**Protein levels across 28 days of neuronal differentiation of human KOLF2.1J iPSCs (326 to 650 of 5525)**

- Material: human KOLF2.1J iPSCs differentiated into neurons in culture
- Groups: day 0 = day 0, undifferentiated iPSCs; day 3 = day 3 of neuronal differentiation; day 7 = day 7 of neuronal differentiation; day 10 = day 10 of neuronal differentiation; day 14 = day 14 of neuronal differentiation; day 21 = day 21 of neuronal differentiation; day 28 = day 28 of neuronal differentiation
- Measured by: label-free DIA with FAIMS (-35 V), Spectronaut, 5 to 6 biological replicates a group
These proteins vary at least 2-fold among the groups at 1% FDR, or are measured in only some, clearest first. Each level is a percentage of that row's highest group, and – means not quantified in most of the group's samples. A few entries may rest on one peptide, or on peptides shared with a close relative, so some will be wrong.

Gene,Protein,day 0,day 3,day 7,day 10,day 14,day 21,day 28
HAGH,"Hydroxyacylglutathione hydrolase, mitochondrial",10,22,54,79,95,92,100
SUSD2,Sushi domain-containing protein 2,3,100,36,22,23,15,8
SCCPDH,Saccharopine dehydrogenase-like oxidoreductase,11,27,67,64,77,84,100
TSPAN18,Tetraspanin-18,5,53,69,75,82,100,65
MRC2,C-type mannose receptor 2,18,100,11,7,3,4,8
CDK2,Cyclin-dependent kinase 2,100,98,26,13,8,9,7
MVP,Major vault protein,7,49,100,73,50,29,18
NRP1,Neuropilin-1,–,8,35,73,97,100,98
MAPK12,Mitogen-activated protein kinase 12,10,13,61,98,100,79,61
CHD7,Chromodomain-helicase-DNA-binding protein 7,48,100,63,30,21,17,11
SH3PXD2A,SH3 and PX domain-containing protein 2A,10,22,64,99,100,97,90
EPHA3,Ephrin type-A receptor 3,–,–,10,35,72,100,86
KIAA1549,UPF0606 protein KIAA1549,11,15,60,79,90,100,89
GEM/RRAD/REM2,GTP-binding protein GEM,–,3,39,42,92,61,100
SBF1,Myotubularin-related protein 5,13,27,55,76,83,92,100
GINS1,DNA replication complex GINS protein PSF1,100,81,14,3,2,5,9
LNPK,Endoplasmic reticulum junction formation protein lunapark,11,32,92,93,97,94,100
SIPA1L2,Signal-induced proliferation-associated 1-like protein 2,13,65,100,90,72,54,46
RAI1,Retinoic acid-induced protein 1,7,73,100,84,72,77,66
PDPK1,3-phosphoinositide-dependent protein kinase 1,12,28,83,100,75,55,51
PRIM2,DNA primase large subunit,19,14,3,21,34,44,100
JADE3,Protein Jade-3,100,71,30,15,9,10,7
DAAM1,Disheveled-associated activator of morphogenesis 1,12,19,42,46,54,87,100
EFNB2,Ephrin-B2,7,15,48,74,84,94,100
CD200,OX-2 membrane glycoprotein,3,3,21,29,51,76,100
PDXP,Chronophin,10,27,30,45,62,73,100
PICK1,PRKCA-binding protein,35,11,20,40,63,86,100
THSD7B,Thrombospondin type-1 domain-containing protein 7B,–,3,100,48,38,32,15
FSD1,Fibronectin type III and SPRY domain-containing protein 1,13,14,29,51,70,81,100
ARL6IP5,PRA1 family protein 3,13,22,65,68,87,91,100
DHX37,Probable ATP-dependent RNA helicase DHX37,100,74,36,21,15,18,13
CLIP3,CAP-Gly domain-containing linker protein 3,5,13,54,75,83,97,100
DDAH2,Putative hydrolase DDAH2,9,19,56,97,100,91,90
MAP1LC3B2/MAP1LC3B,Microtubule-associated protein 1 light chain 3 beta 2,7,18,74,99,100,65,83
MADD,MAP kinase-activating death domain protein,12,23,46,64,78,100,92
SLC8A1,Sodium/calcium exchanger 1,1,–,–,5,36,59,100
CLEC2A,C-type lectin domain family 2 member A,2,2,57,92,88,100,75
HSPB1,Heat shock protein beta-1,100,29,15,5,5,8,32
SNCA,Alpha-synuclein,9,7,20,24,33,73,100
LRIF1,Ligand-dependent nuclear receptor-interacting factor 1,2,4,25,35,46,41,100
LZTS1,Leucine zipper putative tumor suppressor 1,11,100,60,71,52,42,43
ZC3HAV1,Zinc finger CCCH-type antiviral protein 1,100,33,8,6,7,6,13
FYTTD1,UAP56-interacting factor,12,45,100,74,69,63,53
YWHAG,14-3-3 protein gamma,5,3,32,87,79,70,100
CFL2,Cofilin-2,13,29,48,76,88,86,100
ANKRD13A,Ankyrin repeat domain-containing protein 13A,9,38,77,100,86,67,54
CAPG,Macrophage-capping protein,100,59,26,19,13,6,–
STK26,Serine/threonine-protein kinase 26,100,24,7,6,5,4,–
RAB22A,Ras-related protein Rab-22A,11,20,47,73,100,85,91
AK1,Adenylate kinase isoenzyme 1,10,11,25,65,78,91,100
VRTN,Vertnin,100,10,5,–,3,3,–
NECAP1,Adaptin ear-binding coat-associated protein 1,10,20,37,64,80,90,100
LUZP1,Leucine zipper protein 1,100,58,20,14,12,14,15
IPO4,Importin-4,100,37,16,16,15,10,8
CALD1,Caldesmon 1,100,50,10,5,3,5,4
RRM1,Ribonucleoside-diphosphate reductase large subunit,79,100,19,17,15,17,13
DUT,"Deoxyuridine 5'-triphosphate nucleotidohydrolase, mitochondrial",100,69,14,17,19,23,29
MTA3,Metastasis-associated protein MTA3,100,62,28,13,13,13,9
TSR1,Pre-rRNA-processing protein TSR1 homolog,100,68,25,17,14,12,9
GSTM3,Glutathione S-transferase Mu 3,5,12,18,33,56,98,100
RAB3C,Ras-related protein Rab-3C,7,7,17,21,50,83,100
EHD4,EH domain-containing protein 4,100,26,10,16,15,17,18
SV2B,Synaptic vesicle glycoprotein 2B,–,–,5,12,26,45,100
VAT1,Synaptic vesicle membrane protein VAT-1 homolog,19,15,44,76,100,94,100
AGPAT4,1-acyl-sn-glycerol-3-phosphate acyltransferase delta,10,25,100,74,74,64,52
POLD1,DNA polymerase delta catalytic subunit,100,85,22,14,13,15,10
MICAL1,[F-actin]-monooxygenase MICAL1,15,68,100,82,57,43,31
RAB2B,Ras-related protein Rab-2B,8,16,65,74,83,92,100
VAMP2,Vesicle-associated membrane protein 2,7,16,43,46,60,77,100
PIP4K2B,Phosphatidylinositol 5-phosphate 4-kinase type-2 beta,16,14,32,52,67,81,100
ABAT,"4-aminobutyrate aminotransferase, mitochondrial",10,40,51,60,74,87,100
PUS7,Pseudouridylate synthase 7 homolog,100,46,23,19,15,11,8
NDRG1,Protein NDRG1,4,100,62,65,52,42,49
PLS3,Plastin-3,100,26,9,8,5,4,4
PLPPR2,Phospholipid phosphatase-related protein type 2,–,6,7,15,34,74,100
PTPRS,Receptor-type tyrosine-protein phosphatase S,12,30,35,49,65,95,100
TMEM132A,Transmembrane protein 132A,13,32,62,79,96,100,90
SRR,Serine racemase,12,64,57,69,69,79,100
NPM3,Nucleoplasmin-3,100,85,39,21,17,16,6
SEPTIN6,Septin-6,12,18,51,75,82,90,100
PGAP1,GPI inositol-deacylase,5,14,55,72,89,100,70
DUSP3,Dual specificity protein phosphatase 3,14,15,30,72,90,100,98
RAB31,Ras-related protein Rab-31,<1,2,19,14,23,45,100
GABRA3,Gamma-aminobutyric acid receptor subunit alpha-3,17,–,–,14,38,82,100
RAD21,Double-strand-break repair protein rad21 homolog,84,100,53,31,24,19,14
ARHGEF12,Rho guanine nucleotide exchange factor 12,10,23,30,51,78,94,100
PALS2,Protein PALS2,100,64,26,16,15,17,19
CASK,Peripheral plasma membrane protein CASK,13,21,54,65,73,82,100
CYB5R1,NADH-cytochrome b5 reductase 1,11,27,91,89,98,100,96
DNM3,Dynamin-3,13,25,18,27,53,83,100
HRC,Sarcoplasmic reticulum histidine-rich calcium-binding protein,4,67,100,69,34,13,–
ACSF2,"Medium-chain acyl-CoA ligase ACSF2, mitochondrial",15,73,100,69,45,34,21
ASAH1,Acid ceramidase,14,15,33,55,76,85,100
INPP5F,Phosphatidylinositide phosphatase SAC2,15,34,66,91,91,100,92
ANKS1B,Ankyrin repeat and sterile alpha motif domain-containing protein 1B,–,–,6,14,28,72,100
EPB41L2,Band 4.1-like protein 2,100,66,34,18,12,10,10
ST8SIA1,"Alpha-N-acetylneuraminide alpha-2,8-sialyltransferase",–,4,22,40,47,71,100
RFC1,Replication factor C subunit 1,100,74,25,16,11,13,14
CTSB,Cathepsin B,10,27,42,67,84,100,97
ROBO2,Roundabout homolog 2,7,7,93,100,98,72,56
GAA,Lysosomal alpha-glucosidase,15,96,100,93,79,74,55
CPEB4,Cytoplasmic polyadenylation element-binding protein 4,8,24,64,73,74,91,100
EHD2,EH domain-containing protein 2,12,10,38,64,78,87,100
NEDD4L,E3 ubiquitin-protein ligase NEDD4-like,16,28,48,69,87,96,100
SESTD1,SEC14 domain and spectrin repeat-containing protein 1,16,25,50,69,83,100,99
UCHL1,Ubiquitin carboxyl-terminal hydrolase isozyme L1,30,8,25,59,70,100,99
CAMSAP2,Calmodulin-regulated spectrin-associated protein 2,18,14,33,69,80,90,100
AKT1,RAC-alpha serine/threonine-protein kinase,11,100,88,81,83,74,72
PLPPR1,Phospholipid phosphatase-related protein type 1,–,–,16,30,70,95,100
ASTN1,Astrotactin-1,10,8,17,26,44,87,100
PLEKHA6,Pleckstrin homology domain containing A6,12,22,100,90,75,61,54
FHL1,Four and a half LIM domains protein 1,16,23,75,100,82,55,44
DOCK6,Dedicator of cytokinesis protein 6,12,85,100,51,29,20,12
PBXIP1,Pre-B-cell leukemia transcription factor-interacting protein 1,37,100,49,21,15,14,12
CTIF,CBP80/20-dependent translation initiation factor,16,17,55,90,100,89,88
MAN2A1,Alpha-mannosidase 2,100,46,42,21,14,15,6
DPF3,Zinc finger protein DPF3,–,5,100,100,77,73,78
OSBPL6,Oxysterol-binding protein-related protein 6,10,21,19,30,50,77,100
PCDH7,Protocadherin-7,12,–,5,16,40,70,100
GAREM2,GRB2-associated and regulator of MAPK protein 2,6,–,31,66,79,100,100
FRMD5,FERM domain-containing protein 5,13,10,100,61,55,61,58
ADAP1,Arf-GAP with dual PH domain-containing protein 1,–,–,8,28,58,79,100
NLGN3,Neuroligin-3,45,6,–,13,39,100,92
DDX21,Nucleolar RNA helicase 2,100,58,27,16,12,13,11
NQO1,NAD(P)H dehydrogenase [quinone] 1,100,31,16,8,6,7,9
CADM2,Cell adhesion molecule 2,5,16,38,39,63,78,100
HK1,Hexokinase-1,21,17,61,67,76,95,100
DDHD2,Triacylglycerol hydrolase DDHD2,10,34,68,71,67,79,100
PTPRF,Receptor-type tyrosine-protein phosphatase F,17,21,66,68,77,96,100
CNTFR,Ciliary neurotrophic factor receptor subunit alpha,–,4,50,72,100,87,81
CORO1A,Coronin-1A,6,10,25,55,78,90,100
CRACD,Capping protein-inhibiting regulator of actin dynamics,8,32,100,85,83,81,77
RANBP6,Ran-binding protein 6,12,46,58,66,71,93,100
DNMT3A,DNA (cytosine-5)-methyltransferase 3A,100,11,7,8,6,7,5
ZC2HC1A,Zinc finger C2HC domain-containing protein 1A,7,15,35,55,69,76,100
SCG2,Secretogranin-2,15,3,37,84,73,100,88
AKR1C2,Aldo-keto reductase family 1 member C2,2,5,25,19,23,47,100
PACS2,Phosphofurin acidic cluster sorting protein 2,10,27,49,65,68,88,100
EPB41,Protein 4.1,15,58,100,77,66,75,91
ELAVL4,ELAV-like protein 4,–,7,51,70,85,96,100
NLGN4X,"Neuroligin-4, X-linked",100,17,48,53,71,82,84
MDN1,Midasin,100,48,26,20,17,18,14
METTL16,RNA N(6)-adenosine-methyltransferase METTL16,100,85,23,14,13,12,14
NCAPH,Condensin complex subunit 2,100,78,11,5,6,7,5
ABHD6,Monoacylglycerol lipase ABHD6,5,9,86,100,75,56,39
EVI5L,EVI5-like protein,12,15,39,56,76,100,100
NVL,Nuclear valosin-containing protein-like,100,77,36,22,20,19,13
PPP3CB,Serine/threonine-protein phosphatase 2B catalytic subunit beta isoform,18,17,33,52,70,79,100
IGDCC3,Immunoglobulin superfamily DCC subclass member 3,12,44,100,58,44,40,25
NLGN2,Neuroligin-2,11,34,65,69,77,92,100
UNC13B,Unc-13 homolog B,17,19,64,75,79,96,100
NHERF1,Na(+)/H(+) exchange regulatory cofactor NHE-RF1,100,34,7,11,4,2,–
PSD3,PH and SEC7 domain-containing protein 3,13,61,87,88,87,94,100
P3H3,Prolyl 3-hydroxylase 3,100,53,10,3,3,4,–
NEFH,Neurofilament heavy polypeptide,–,3,13,14,21,32,100
SNX33,Sorting nexin-33,74,100,57,38,22,12,8
RFC2,Replication factor C subunit 2,100,87,31,24,20,22,16
CORO2B,Coronin-2B,7,31,43,69,92,89,100
VAV3,Guanine nucleotide exchange factor VAV3,17,11,39,79,87,100,85
CAD,Multifunctional protein CAD,100,51,30,24,21,20,18
NCAN,Neurocan core protein,10,45,82,75,100,100,82
TTC9,Tetratricopeptide repeat protein 9A,19,7,11,24,42,69,100
P3H1,Prolyl 3-hydroxylase 1,91,100,31,16,13,14,11
IDE,Insulin-degrading enzyme,100,63,27,22,18,17,16
CDC42EP4,Cdc42 effector protein 4,10,46,96,100,74,51,39
STEAP3,Metalloreductase STEAP3,3,5,58,74,82,85,100
MASTL,Serine/threonine-protein kinase greatwall,100,43,3,–,–,–,–
SLC5A7,High affinity choline transporter 1,–,–,–,8,49,85,100
GFOD1,Glucose-fructose oxidoreductase domain-containing protein 1,5,9,22,35,56,79,100
CLIP1,CAP-Gly domain-containing linker protein 1,15,16,34,70,81,94,100
HECW2,E3 ubiquitin-protein ligase HECW2,7,88,100,80,52,38,35
ADGRG1,Adhesion G-protein coupled receptor G1,–,9,61,69,100,91,79
DOCK11,Dedicator of cytokinesis protein 11,9,62,87,100,97,93,87
CARMIL2,"Capping protein, Arp2/3 and myosin-I linker protein 2",41,7,11,33,53,74,100
ATP6V1B2,"V-type proton ATPase subunit B, brain isoform",18,22,41,56,71,85,100
CACNA1E,Voltage-dependent R-type calcium channel subunit alpha-1E,–,–,10,28,57,85,100
TAF7,Transcription initiation factor TFIID subunit 7,2,1,3,54,91,100,43
STXBP2,Syntaxin-binding protein 2,100,53,8,3,–,–,–
GPC1,Glypican-1,16,52,100,70,70,72,58
PDLIM7,PDZ and LIM domain protein 7,100,33,2,–,–,–,–
RPS6KA3,Ribosomal protein S6 kinase alpha-3,13,20,14,23,35,69,100
MAPRE2,Microtubule associated protein RP/EB family member 2,9,7,27,48,59,76,100
GNA11,Guanine nucleotide-binding protein subunit alpha-11,16,23,37,40,54,76,100
ACTR1B,Beta-centractin,19,32,63,87,94,100,96
WDR12,Ribosome biogenesis protein WDR12,100,76,46,29,25,22,18
HAT1,Histone acetyltransferase type B catalytic subunit,82,100,22,12,9,9,8
PPFIA1,PTPRF interacting protein alpha 1,19,19,36,55,68,87,100
MYBBP1A,Myb-binding protein 1A,100,59,35,24,20,18,17
CMAS,N-acylneuraminate cytidylyltransferase,23,19,49,60,71,84,100
ATP6V1E1,V-type proton ATPase subunit E 1,16,15,36,61,73,100,98
CDC123,Translation initiation factor eIF2 assembly protein,100,39,17,17,16,15,16
CAMKV,CaM kinase-like vesicle-associated protein,9,38,100,79,66,46,42
GNAI1,Guanine nucleotide-binding protein G(i) subunit alpha-1,13,28,79,62,75,96,100
MPPED2,Metallophosphoesterase MPPED2,7,12,32,57,68,94,100
ARHGAP21,Rho GTPase-activating protein 21,15,18,65,91,100,100,99
APLP2,Amyloid beta precursor like protein 2,48,13,38,45,56,81,100
GSTM2,Glutathione S-transferase Mu 2,12,32,60,96,100,93,95
NTM,Neurotrimin,10,–,–,6,15,73,100
SYT11,Synaptotagmin-11,5,5,30,49,73,89,100
TUBB6,Tubulin beta-6 chain,13,29,57,90,89,100,85
ADD2,Beta-adducin,19,28,63,85,98,93,100
ITM2C,Integral membrane protein 2C,100,13,20,25,39,53,58
ZNF219,Zinc finger protein 219,72,100,85,46,27,21,16
RAB2A,Ras-related protein Rab-2A,17,22,64,66,80,86,100
SYN3,Synapsin-3,6,–,8,18,33,70,100
NIPSNAP3A,Protein NipSnap homolog 3A,4,25,38,32,37,50,100
CDK5,Cyclin-dependent kinase 5,11,21,43,67,88,87,100
TBC1D10B,TBC1 domain family member 10B,14,18,32,51,61,69,100
INF2,Inverted formin-2,100,54,13,8,9,14,24
TMEFF1,Tomoregulin-1,3,18,100,54,83,97,99
UNC45B,Protein unc-45 homolog B,–,100,18,9,5,5,–
NOP2,28S rRNA (cytosine(4447)-C(5))-methyltransferase,100,68,41,22,19,18,17
SNX4,Sorting nexin-4,14,29,51,77,89,91,100
AIF1L,Allograft inflammatory factor 1-like,7,5,33,60,72,64,100
MAGI1,"Membrane-associated guanylate kinase, WW and PDZ domain-containing protein 1",60,33,11,28,58,86,100
MSH6,DNA mismatch repair protein Msh6,100,68,24,18,15,17,16
SORBS2,Sorbin and SH3 domain-containing protein 2,9,25,51,69,82,93,100
HSPA4L,Heat shock 70 kDa protein 4L,14,68,30,32,42,73,100
AGAP2,"Arf-GAP with GTPase, ANK repeat and PH domain-containing protein 2",–,5,17,20,29,56,100
PIK3CA,"Phosphatidylinositol 4,5-bisphosphate 3-kinase catalytic subunit alpha isoform",12,26,37,63,80,92,100
NBEA,Neurobeachin,28,19,84,100,93,82,85
WIPI1,WD repeat domain phosphoinositide-interacting protein 1,14,91,100,67,26,12,11
PLIN3,Perilipin-3,100,68,24,19,12,10,13
FITM2,Acyl-coenzyme A diphosphatase FITM2,8,39,100,76,73,87,87
MCMBP,Mini-chromosome maintenance complex-binding protein,100,60,10,14,9,12,12
NOC4L,Nucleolar complex protein 4 homolog,100,67,36,21,19,20,14
PRDX5,"Peroxiredoxin-5, mitochondrial",14,17,37,65,84,82,100
NEO1,Neogenin,12,19,87,77,84,100,96
THUMPD2,U6 snRNA (guanine-N(2))-methyltransferase THUMPD2,<1,2,8,54,17,51,100
PRNP,Major prion protein,–,–,10,25,43,67,100
RPL22L1,Ribosomal protein eL22-like,100,20,3,1,–,–,–
PPP1R9B,Neurabin-2,10,45,74,88,100,95,94
CBS,Cystathionine beta-synthase,100,31,20,24,22,16,20
KRI1,Protein KRI1 homolog,100,95,38,19,10,8,7
CAMKK2,Calcium/calmodulin-dependent protein kinase kinase 2,16,12,45,74,97,96,100
CLUH,Clustered mitochondria protein homolog,100,34,15,22,25,22,22
ATM,Serine-protein kinase ATM,31,100,54,30,20,21,14
ELP3,Elongator complex protein 3,100,97,24,18,20,21,20
DHFR,Dihydrofolate reductase,100,73,8,3,4,5,13
POLE3,DNA polymerase epsilon subunit 3,100,78,21,17,11,11,10
TMEM63B,Mechanosensitive cation channel TMEM63B,9,23,55,54,62,76,100
C1orf226,Uncharacterized protein C1orf226,14,15,50,62,76,99,100
ATP6V1D,V-type proton ATPase subunit D,19,21,43,61,72,83,100
KIF5A,Kinesin heavy chain isoform 5A,24,19,44,56,66,87,100
INSM1,Insulinoma-associated protein 1,–,100,46,14,10,4,–
KIF15,Kinesin-like protein KIF15,86,100,13,10,6,12,–
MARK1,Serine/threonine-protein kinase MARK1,12,27,57,71,83,94,100
AATF,Protein AATF,100,87,52,29,27,28,17
LRRC57,Leucine-rich repeat-containing protein 57,15,36,66,83,75,77,100
EZR,Ezrin,100,68,50,42,25,12,13
MSH2,DNA mismatch repair protein Msh2,100,57,23,16,15,16,14
CHAF1A,Chromatin assembly factor 1 subunit A,100,74,8,4,3,5,5
CDO1,Cysteine dioxygenase type 1,39,8,45,100,74,22,34
NUDT14,Uridine diphosphate glucose pyrophosphatase NUDT14,9,11,38,78,91,87,100
ARSA,Arylsulfatase A,13,37,76,100,100,81,62
RRBP1,Ribosome-binding protein 1,100,85,35,18,11,10,9
CDK4,Cyclin-dependent kinase 4,100,91,17,12,8,9,9
ALDH2,"Aldehyde dehydrogenase, mitochondrial",19,28,56,75,89,93,100
CERS1,Ceramide synthase 1,16,14,58,68,80,93,100
CSRP1,Cysteine and glycine-rich protein 1,100,45,16,28,38,50,67
TATDN1,Deoxyribonuclease TATDN1,100,66,8,5,3,3,5
EMG1,Ribosomal RNA small subunit methyltransferase NEP1,100,60,34,25,20,18,16
EPM2AIP1,EPM2A-interacting protein 1,12,50,60,72,74,83,100
PLCB3,"1-phosphatidylinositol 4,5-bisphosphate phosphodiesterase beta-3",100,31,24,27,20,13,11
PTEN,"Phosphatidylinositol 3,4,5-trisphosphate 3-phosphatase and dual-specificity protein phosphatase PTEN",14,18,40,65,76,82,100
CDK6,Cyclin-dependent kinase 6,41,100,33,13,11,12,15
PTGIS,Prostacyclin synthase,100,40,7,7,6,13,15
WDR7,WD repeat-containing protein 7,16,22,38,46,61,78,100
AKAP13,A-kinase anchor protein 13,66,100,86,49,26,17,16
SPTBN1,"Spectrin beta chain, non-erythrocytic 1",37,16,39,51,66,85,100
KIF22,Kinesin-like protein KIF22,100,97,13,6,6,10,13
RBKS,Ribokinase,9,17,21,52,74,94,100
MYO18A,Unconventional myosin-XVIIIa,19,85,100,91,94,97,100
SNX18,Sorting nexin-18,16,46,95,100,79,48,36
PGM2L1,"Glucose 1,6-bisphosphate synthase",11,17,22,34,56,100,99
ME3,"NADP-dependent malic enzyme, mitochondrial",–,5,5,6,17,48,100
TP53I11,Tumor protein p53-inducible protein 11,9,66,100,70,60,36,23
TRIP10,Thyroid hormone receptor interactor 10,100,26,12,9,4,–,–
ZNF217,Zinc finger protein 217,100,44,8,3,–,–,–
POU3F2,"POU domain, class 3, transcription factor 2",12,86,100,52,38,39,42
RAP1GAP,Rap1 GTPase-activating protein 1,25,18,13,5,30,92,100
PRKRA,Interferon-inducible double-stranded RNA-dependent protein kinase activator A,21,27,52,65,78,87,100
DCTN4,Dynactin subunit 4,21,41,79,100,94,90,82
SVIL,Supervillin,11,100,54,28,16,12,12
ANTXR2,Anthrax toxin receptor 2,10,68,93,100,73,56,56
SMARCC1,SWI/SNF complex subunit SMARCC1,83,100,45,21,16,17,13
FGFR2,Fibroblast growth factor receptor 2,100,80,11,11,10,14,–
CYTH1,Cytohesin-1,13,18,46,72,85,93,100
CCDC167,Coiled-coil domain-containing protein 167,5,71,100,95,54,47,32
TRHDE,Thyrotropin-releasing hormone-degrading ectoenzyme,100,5,21,16,11,12,20
LSR,Lipolysis stimulated lipoprotein receptor,100,37,7,–,2,–,–
EPPK1,Epiplakin,100,19,12,11,8,9,10
EFNB3,Ephrin-B3,11,13,39,47,60,77,100
RAB5B,Ras-related protein Rab-5B,16,35,58,73,91,91,100
DERA,Deoxyribose-phosphate aldolase,36,100,60,52,38,22,18
TMX4,Thioredoxin-related transmembrane protein 4,11,29,71,70,80,99,100
SHOC2,Leucine-rich repeat protein SHOC-2,20,36,65,83,86,85,100
D2HGDH,"D-2-hydroxyglutarate dehydrogenase, mitochondrial",28,9,25,55,68,85,100
ASAP2,"Arf-GAP with SH3 domain, ANK repeat and PH domain-containing protein 2",17,30,42,85,87,93,100
STK39,STE20/SPS1-related proline-alanine-rich protein kinase,22,26,39,55,61,74,100
RTN4,Reticulon-4,12,23,94,78,76,85,100
TEX2,Testis-expressed protein 2,7,13,18,20,39,83,100
RAB34,Ras-related protein Rab-34,100,42,20,11,8,7,–
DNMT1,DNA (cytosine-5)-methyltransferase 1,100,80,21,16,12,14,16
ANK3,Ankyrin-3,38,16,30,47,67,85,100
OSBPL5,Oxysterol-binding protein-related protein 5,13,30,100,85,82,82,66
TMEM198,Transmembrane protein 198,6,4,43,61,83,93,100
FUBP3,Far upstream element-binding protein 3,92,100,61,37,26,19,16
ARID3A,AT-rich interactive domain-containing protein 3A,54,100,77,56,41,35,11
STX2,Syntaxin-2,14,37,100,87,90,74,52
DLGAP3,Disks large-associated protein 3,6,17,27,61,71,100,96
ZKSCAN1,Zinc finger protein with KRAB and SCAN domains 1,9,54,100,81,81,80,72
SLC7A3,Cationic amino acid transporter 3,100,8,7,10,18,7,33
F2R,Proteinase-activated receptor 1,–,11,57,78,93,100,81
ADCY9,Adenylate cyclase type 9,12,19,69,86,92,100,98
TUBB4A,Tubulin beta-4A chain,22,22,30,53,66,83,100
FKBP10,Peptidyl-prolyl cis-trans isomerase FKBP10,100,76,25,16,13,15,11
FBLIM1,Filamin-binding LIM protein 1,100,6,–,7,13,20,19
RALB,Ras-related protein Ral-B,16,15,49,50,69,81,100
ATP5F1B,"ATP synthase F(1) complex subunit beta, mitochondrial",15,12,82,76,78,96,100
ZNHIT3,Zinc finger HIT domain-containing protein 3,100,21,15,16,12,11,11
NCL,Nucleolin,100,67,44,31,24,20,21
CPT1C,Palmitoyl thioesterase CPT1C,12,16,65,84,92,86,100
MPZL1,Myelin protein zero-like protein 1,12,11,48,47,66,81,100
RGS10,Regulator of G-protein signaling 10,7,63,76,100,60,45,18